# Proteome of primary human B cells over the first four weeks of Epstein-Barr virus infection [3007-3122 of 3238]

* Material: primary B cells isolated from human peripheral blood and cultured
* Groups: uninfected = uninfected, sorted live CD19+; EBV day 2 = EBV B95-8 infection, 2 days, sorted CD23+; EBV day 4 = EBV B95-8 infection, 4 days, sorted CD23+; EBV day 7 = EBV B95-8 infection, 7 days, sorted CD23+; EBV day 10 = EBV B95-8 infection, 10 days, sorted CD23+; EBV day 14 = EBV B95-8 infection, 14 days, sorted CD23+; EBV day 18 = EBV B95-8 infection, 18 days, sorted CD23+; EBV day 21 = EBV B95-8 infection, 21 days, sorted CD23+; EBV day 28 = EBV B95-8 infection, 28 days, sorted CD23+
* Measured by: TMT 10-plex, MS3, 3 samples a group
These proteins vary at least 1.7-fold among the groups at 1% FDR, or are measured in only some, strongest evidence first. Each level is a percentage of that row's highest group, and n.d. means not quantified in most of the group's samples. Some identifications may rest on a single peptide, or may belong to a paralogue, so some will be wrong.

| gene | protein id | description | uninfected | EBV day 2 | EBV day 4 | EBV day 7 | EBV day 10 | EBV day 14 | EBV day 18 | EBV day 21 | EBV day 28 |
| --- | --- | --- | --- | --- | --- | --- | --- | --- | --- | --- | --- |
| ENO1 | P06733 | Alpha-enolase | 53 | 69 | 79 | 84 | 87 | 93 | 100 | 81 | 80 |
| ACAT2 | Q9BWD1 | Acetyl-CoA acetyltransferase, cytosolic | 54 | 65 | 97 | 100 | 100 | 98 | 95 | 89 | 81 |
| TRAPPC10 | P48553 | Trafficking protein particle complex subunit 10 | 100 | 60 | 54 | 53 | 58 | 61 | 62 | 62 | 64 |
| BTLA | Q7Z6A9 | B- and T-lymphocyte attenuator | 100 | 49 | 63 | 63 | 56 | 53 | 59 | 54 | 54 |
| P2RX7 | Q99572 | P2X purinoceptor 7 | 61 | 53 | 48 | 68 | 98 | 87 | 94 | 76 | 100 |
| BRD4 | O60885 | Bromodomain-containing protein 4 | 100 | 68 | 62 | 64 | 62 | 59 | 62 | 57 | 62 |
| FIS1 | Q9Y3D6 | Mitochondrial fission 1 protein | 100 | 80 | 64 | 57 | 67 | 62 | 75 | 70 | 68 |
| PNKD | Q8N490 | Probable thioesterase PNKD | 100 | 56 | 85 | 92 | 93 | 88 | 86 | 83 | 88 |
| F8A1 | P23610 | 40-kDa huntingtin-associated protein | 63 | 54 | 86 | 95 | 99 | 96 | 100 | 97 | 90 |
| THUMPD2 | Q9BTF0 | U6 snRNA (guanine-N(2))-methyltransferase THUMPD2 | 56 | 74 | 98 | 96 | 100 | 96 | 89 | 87 | 89 |
| USP32 | Q8NFA0 | Ubiquitin carboxyl-terminal hydrolase 32 | 57 | 84 | 93 | 94 | 95 | 90 | 84 | 96 | 100 |
| NCF4 | Q15080 | Neutrophil cytosol factor 4 | 49 | 64 | 100 | 82 | 70 | 57 | 62 | 62 | 71 |
| HINT2 | Q9BX68 | Adenosine 5'-monophosphoramidase HINT2 | 100 | 57 | 61 | 65 | 67 | 64 | 70 | 66 | 73 |
| TP53BP2 | Q13625 | Apoptosis-stimulating of p53 protein 2 | 100 | 99 | 82 | 71 | 70 | 60 | 56 | 59 | 56 |
| EZH1 | Q92800 | Histone-lysine N-methyltransferase EZH1 | 65 | 48 | 100 | 82 | 87 | 73 | 74 | 74 | 84 |
| SEC14L1 | Q92503 | SEC14-like protein 1 | 63 | 53 | 68 | 74 | 84 | 100 | 94 | 97 | 95 |
| NMD3 | Q96D46 | 60S ribosomal export protein NMD3 | 57 | 100 | 93 | 79 | 74 | 75 | 64 | 69 | 66 |
| CBX5 | P45973 | Chromobox protein homolog 5 | 77 | 56 | 81 | 85 | 88 | 81 | 81 | 100 | 88 |
| GNL3L | Q9NVN8 | Guanine nucleotide-binding protein-like 3-like protein | 56 | 100 | 80 | 64 | 61 | 60 | 53 | 59 | 59 |
| GDPGP1 | Q6ZNW5 | GDP-D-glucose phosphorylase 1 | 100 | 59 | 58 | 54 | 60 | 58 | 66 | 54 | 66 |
| EGLN1 | Q9GZT9 | Egl nine homolog 1 | 66 | 47 | 69 | 85 | 100 | 89 | 99 | 75 | 76 |
| EPSTI1 | Q96J88 | Epithelial-stromal interaction protein 1 | 47 | 100 | 70 | 79 | 76 | 88 | 78 | 70 | 70 |
| FBXO30 | Q8TB52 | F-box only protein 30 | 54 | 97 | 78 | 79 | 80 | 88 | 95 | 100 | 100 |
| ASAH1 | Q13510 | Acid ceramidase | 100 | 57 | 41 | 43 | 49 | 53 | 55 | 57 | 43 |
| TRAF6 | Q9Y4K3 | TNF receptor-associated factor 6 | 67 | 100 | 64 | 53 | 54 | 55 | 55 | 53 | 52 |
| TAX1BP3 | O14907 | Tax1-binding protein 3 | 86 | 58 | 74 | 75 | 82 | 78 | 86 | 91 | 100 |
| GNB2 | P62879 | Guanine nucleotide-binding protein G(I)/G(S)/G(T) subunit beta-2 | 100 | 69 | 57 | 46 | 59 | 62 | 59 | 62 | 60 |
| ASCC1 | Q8N9N2 | Activating signal cointegrator 1 complex subunit 1 | 55 | 96 | 94 | 98 | 96 | 98 | 86 | 100 | 88 |
| METTL5 | Q9NRN9 | rRNA N(6)-adenosine-methyltransferase METTL5 | 54 | 100 | 88 | 72 | 71 | 65 | 65 | 69 | 60 |
| CD99 | P14209 | CD99 antigen | 58 | 53 | 62 | 92 | 100 | 87 | 82 | 67 | 69 |
| HAUS7 | Q99871 | HAUS augmin-like complex subunit 7 | 57 | 63 | 97 | 100 | 91 | 91 | 84 | 88 | 86 |
| SCAMP2 | O15127 | Secretory carrier-associated membrane protein 2 | 100 | 60 | 49 | 57 | 63 | 66 | 71 | 64 | 78 |
| HSCB | Q8IWL3 | Iron-sulfur cluster co-chaperone protein HscB | 100 | 72 | 57 | 59 | 59 | 62 | 61 | 61 | 61 |
| SPCS2 | Q15005 | Signal peptidase complex subunit 2 | 97 | 71 | 56 | 63 | 72 | 71 | 100 | 95 | 91 |
| MTIF3 | Q9H2K0 | Translation initiation factor IF-3, mitochondrial | 100 | 56 | 49 | 64 | 73 | 71 | 77 | 76 | 80 |
| NUDT18 | Q6ZVK8 | 8-oxo-dGDP phosphatase NUDT18 | 100 | 68 | 56 | 59 | 72 | 67 | 71 | 67 | 70 |
| ELAC2 | Q9BQ52 | Zinc phosphodiesterase ELAC protein 2 | 53 | 81 | 100 | 85 | 79 | 70 | 74 | 79 | 70 |
| AGO3 | Q9H9G7 | Protein argonaute-3 | 100 | 83 | 50 | 56 | 59 | 64 | 64 | 68 | 64 |
| MFSD11 | O43934 | UNC93-like protein MFSD11 | 100 | 59 | 49 | 48 | 49 | 52 | 64 | 61 | 54 |
| TBC1D9 | Q6ZT07 | TBC1 domain family member 9 | 100 | 61 | 57 | 56 | 51 | 56 | 53 | 54 | 66 |
| COX7A2 | P14406 | Cytochrome c oxidase subunit 7A2, mitochondrial | 100 | 62 | 46 | 47 | 56 | 49 | 49 | 48 | 51 |
| TRIT1 | Q9H3H1 | tRNA dimethylallyltransferase | 50 | 78 | 100 | 98 | 87 | 82 | 77 | 78 | 87 |
| TRIM34 | Q9BYJ4 | E3 ubiquitin-protein ligase TRIM34 | 100 | 77 | 59 | 56 | 62 | 62 | 58 | 63 | 51 |
| TOMM40 | O96008 | Mitochondrial import receptor subunit TOM40 homolog | 57 | 76 | 97 | 91 | 98 | 93 | 95 | 100 | 89 |
| FCSK | Q8N0W3 | L-fucose kinase | 100 | 61 | 45 | 43 | 54 | 51 | 62 | 53 | 66 |
| APOBEC3D | Q96AK3 | DNA dC->dU-editing enzyme APOBEC-3D | 77 | 55 | 74 | 100 | 93 | 80 | 90 | 83 | 80 |
| RNF220 | Q5VTB9 | E3 ubiquitin-protein ligase RNF220 | 79 | 100 | 75 | 69 | 66 | 67 | 63 | 65 | 55 |
| PFKFB3 | Q16875 | 6-phosphofructo-2-kinase/fructose-2,6-bisphosphatase 3 | 100 | 86 | 83 | 85 | 86 | 85 | 75 | 67 | 54 |
| SACM1L | Q9NTJ5 | Phosphatidylinositol-3-phosphatase SAC1 | 100 | 82 | 79 | 72 | 72 | 68 | 70 | 66 | 56 |
| MRTO4 | Q9UKD2 | mRNA turnover protein 4 homolog | 56 | 92 | 100 | 84 | 76 | 64 | 66 | 65 | 66 |
| RPL17 | P18621 | Large ribosomal subunit protein uL22 | 55 | 100 | 93 | 93 | 78 | 85 | 78 | 79 | 73 |
| ALDH4A1 | P30038 | Delta-1-pyrroline-5-carboxylate dehydrogenase, mitochondrial | 56 | 45 | 69 | 81 | 87 | 89 | 90 | 94 | 100 |
| PIP4P2 | Q8N4L2 | Type 2 phosphatidylinositol 4,5-bisphosphate 4-phosphatase | 100 | 57 | 69 | 66 | 69 | 74 | 92 | 81 | 92 |
| HAAO | P46952 | 3-hydroxyanthranilate 3,4-dioxygenase | 75 | 45 | 50 | 81 | 87 | 88 | 81 | 85 | 100 |
| RASA1 | P20936 | Ras GTPase-activating protein 1 | 55 | 44 | 59 | 63 | 75 | 93 | 100 | 88 | 81 |
| LGALS9 | O00182 | Galectin-9 | 49 | 60 | 100 | 89 | 94 | 84 | 93 | 89 | 92 |
| SNX17 | Q15036 | Sorting nexin-17 | 75 | 100 | 69 | 68 | 56 | 64 | 54 | 68 | 66 |
| ABHD16A | O95870 | Phosphatidylserine lipase ABHD16A | 100 | 70 | 59 | 55 | 55 | 56 | 58 | 55 | 59 |
| GTF2H5 | Q6ZYL4 | General transcription factor IIH subunit 5 | 47 | 71 | 100 | 89 | 85 | 84 | 81 | 85 | 83 |
| NADSYN1 | Q6IA69 | Glutamine-dependent NAD(+) synthetase | 100 | 68 | 49 | 48 | 55 | 57 | 63 | 60 | 57 |
| IFI30 | P13284 | Gamma-interferon-inducible lysosomal thiol reductase | 49 | 100 | 76 | 68 | 65 | 68 | 55 | 59 | 64 |
| LAPTM5 | Q13571 | Lysosomal-associated transmembrane protein 5 | 59 | 48 | 49 | 58 | 43 | 71 | 62 | 99 | 100 |
| HS1BP3 | Q53T59 | HCLS1-binding protein 3 | 100 | 61 | 44 | 52 | 51 | 49 | 50 | 51 | 48 |
| GRN | P28799 | Progranulin | 52 | 68 | 73 | 59 | 55 | 64 | 82 | 97 | 100 |
| TBL1XR1 | Q9BZK7 | F-box-like/WD repeat-containing protein TBL1XR1 | 100 | 75 | 70 | 65 | 61 | 52 | 59 | 48 | 63 |
| SIRT7 | Q9NRC8 | NAD-dependent protein deacetylase sirtuin-7 | 100 | 76 | 55 | 58 | 56 | 55 | 52 | 50 | 57 |
| E4F1 | Q66K89 | Transcription factor E4F1 | 100 | 83 | 71 | 68 | 65 | 59 | 55 | 60 | 61 |
| CFL1 | P23528 | Cofilin-1 | 89 | 100 | 58 | 67 | 55 | 55 | 61 | 54 | 60 |
| PIP5K1C | O60331 | Phosphatidylinositol 4-phosphate 5-kinase type-1 gamma | 100 | 99 | 62 | 49 | 52 | 60 | 48 | 51 | 57 |
| ARL8B | Q9NVJ2 | ADP-ribosylation factor-like protein 8B | 100 | 71 | 60 | 49 | 46 | 55 | 54 | 52 | 52 |
| MAN1A1 | P33908 | Mannosyl-oligosaccharide 1,2-alpha-mannosidase IA | 53 | 59 | 66 | 72 | 75 | 87 | 91 | 94 | 100 |
| DR1 | Q01658 | Protein Dr1 | 100 | 80 | 63 | 64 | 64 | 63 | 68 | 62 | 58 |
| LY75 | O60449 | Lymphocyte antigen 75 | 100 | 66 | 55 | 59 | 60 | 76 | 73 | 84 | 87 |
| ZNF292 | O60281 | Zinc finger protein 292 | 59 | 50 | 78 | 82 | 95 | 93 | 100 | 84 | 88 |
| CNR2 | P34972 | Cannabinoid receptor 2 | 100 | 78 | 72 | 61 | 44 | 50 | 46 | 47 | 48 |
| USP33 | Q8TEY7 | Ubiquitin carboxyl-terminal hydrolase 33 | 51 | 100 | 94 | 87 | 84 | 81 | 77 | 91 | 81 |
| IAH1 | Q2TAA2 | Isoamyl acetate-hydrolyzing esterase 1 homolog | 100 | 82 | 54 | 56 | 60 | 59 | 54 | 56 | 65 |
| PUS10 | Q3MIT2 | tRNA pseudouridine synthase Pus10 | 52 | 59 | 88 | 100 | 100 | 95 | 100 | 97 | 93 |
| IL10RB | Q08334 | Interleukin-10 receptor subunit beta | 100 | 57 | 82 | 69 | 74 | 72 | 71 | 74 | 81 |
| STK17A | Q9UEE5 | Serine/threonine-protein kinase 17A | 100 | 59 | 54 | 53 | 45 | 53 | 52 | 59 | 54 |
| PDXP | Q96GD0 | Chronophin | 100 | 62 | 63 | 58 | 61 | 57 | 59 | 57 | 57 |
| RPS12 | P25398 | Small ribosomal subunit protein eS12 | 49 | 100 | 78 | 77 | 70 | 67 | 70 | 67 | 71 |
| CLN5 | O75503 | Bis(monoacylglycero)phosphate synthase CLN5 | 100 | 54 | 41 | 43 | 50 | 53 | 60 | 59 | 69 |
| TESK2 | Q96S53 | Dual specificity testis-specific protein kinase 2 | 100 | 81 | 51 | 41 | 45 | 52 | 57 | 57 | 61 |
| PPIG | Q13427 | Peptidyl-prolyl cis-trans isomerase G | 100 | 82 | 62 | 62 | 60 | 59 | 60 | 57 | 60 |
| WRN | Q14191 | Bifunctional 3'-5' exonuclease/ATP-dependent helicase WRN | 56 | 95 | 100 | 74 | 73 | 65 | 55 | 65 | 63 |
| ZNF236 | Q9UL36 | Zinc finger protein 236 | 100 | 73 | 53 | 54 | 59 | 50 | 63 | 55 | 58 |
| HACL1 | Q9UJ83 | 2-hydroxyacyl-CoA lyase 1 | 53 | 73 | 75 | 80 | 81 | 92 | 84 | 83 | 100 |
| NAA50 | Q9GZZ1 | N-alpha-acetyltransferase 50 | 54 | 83 | 100 | 82 | 78 | 66 | 67 | 71 | 60 |
| TRAM1 | Q15629 | Translocating chain-associated membrane protein 1 | 47 | 65 | 62 | 67 | 70 | 75 | 100 | 75 | 84 |
| CETN3 | O15182 | Centrin-3 | 78 | 100 | 82 | 74 | 60 | 66 | 53 | 68 | 69 |
| VKORC1 | Q9BQB6 | Vitamin K epoxide reductase complex subunit 1 | 94 | 63 | 53 | 70 | 74 | 100 | 93 | 86 | 96 |
| TOLLIP | Q9H0E2 | Toll-interacting protein | 100 | 95 | 61 | 55 | 58 | 59 | 67 | 73 | 87 |
| CCDC69 | A6NI79 | Coiled-coil domain-containing protein 69 | 100 | 90 | 55 | 62 | 71 | 71 | 75 | 72 | 72 |
| CEP95 | Q96GE4 | Centrosomal protein of 95 kDa | 100 | 91 | 56 | 57 | 50 | 57 | 45 | 59 | 47 |
| SNX27 | Q96L92 | Sorting nexin-27 | 100 | 67 | 67 | 62 | 64 | 62 | 53 | 55 | 61 |
| TRAF3 | Q13114 | TNF receptor-associated factor 3 | 55 | 77 | 87 | 89 | 83 | 94 | 84 | 86 | 100 |
| RPS25 | P62851 | Small ribosomal subunit protein eS25 | 62 | 100 | 59 | 62 | 58 | 59 | 55 | 54 | 62 |
| TRMU | O75648 | Mitochondrial tRNA-specific 2-thiouridylase 1 | 48 | 74 | 84 | 93 | 92 | 98 | 92 | 100 | 95 |
| ARMCX2 | Q7L311 | Armadillo repeat-containing X-linked protein 2 | 79 | 100 | 66 | 57 | 58 | 73 | 53 | 48 | 73 |
| IFNAR1 | P17181 | Interferon alpha/beta receptor 1 | 92 | 52 | 70 | 74 | 81 | 81 | 83 | 97 | 100 |
| SDHB | P21912 | Succinate dehydrogenase [ubiquinone] iron-sulfur subunit, mitochondrial | 100 | 54 | 48 | 47 | 46 | 49 | 57 | 47 | 53 |
| GLO1 | Q04760 | Lactoylglutathione lyase | 100 | 67 | 65 | 64 | 66 | 67 | 67 | 53 | 53 |
| HIKESHI | Q53FT3 | Protein Hikeshi | 55 | 65 | 86 | 84 | 84 | 88 | 100 | 96 | 94 |
| DHTKD1 | Q96HY7 | 2-oxoadipate dehydrogenase complex component E1 | 98 | 61 | 49 | 74 | 90 | 86 | 95 | 100 | 91 |
| NEDD4L | Q96PU5 | E3 ubiquitin-protein ligase NEDD4-like | 50 | 56 | 61 | 57 | 60 | 75 | 71 | 69 | 100 |
| PSMD6 | Q15008 | 26S proteasome non-ATPase regulatory subunit 6 | 56 | 68 | 64 | 68 | 65 | 100 | 76 | 73 | 86 |
| SENP5 | Q96HI0 | Sentrin-specific protease 5 | 47 | 82 | 100 | 100 | 86 | 96 | 84 | 92 | 81 |
| PIP4K2B | P78356 | Phosphatidylinositol 5-phosphate 4-kinase type-2 beta | 100 | 76 | 57 | 71 | 72 | 71 | 75 | 77 | 76 |
| HADH | Q16836 | Hydroxyacyl-coenzyme A dehydrogenase, mitochondrial | 100 | 61 | 55 | 69 | 66 | 60 | 69 | 63 | 61 |
| PTK2B | Q14289 | Protein-tyrosine kinase 2-beta | 100 | 64 | 57 | 66 | 74 | 79 | 82 | 80 | 79 |
| SCAPER | Q9BY12 | S phase cyclin A-associated protein in the endoplasmic reticulum | 81 | 58 | 76 | 80 | 83 | 89 | 93 | 90 | 100 |
| GPCPD1 | Q9NPB8 | Glycerophosphocholine phosphodiesterase GPCPD1 | 53 | 78 | 100 | 76 | 78 | 72 | 70 | 72 | 54 |
| PPP2R3B | Q9Y5P8 | Serine/threonine-protein phosphatase 2A regulatory subunit B'' subunit beta | 49 | 76 | 100 | 83 | 67 | 73 | 63 | 77 | 77 |
| RBM3 | P98179 | RNA-binding protein 3 | 67 | 100 | 87 | 65 | 68 | 53 | 57 | 65 | 73 |
| PSME4 | Q14997 | Proteasome activator complex subunit 4 | 54 | 79 | 100 | 80 | 74 | 71 | 70 | 73 | 81 |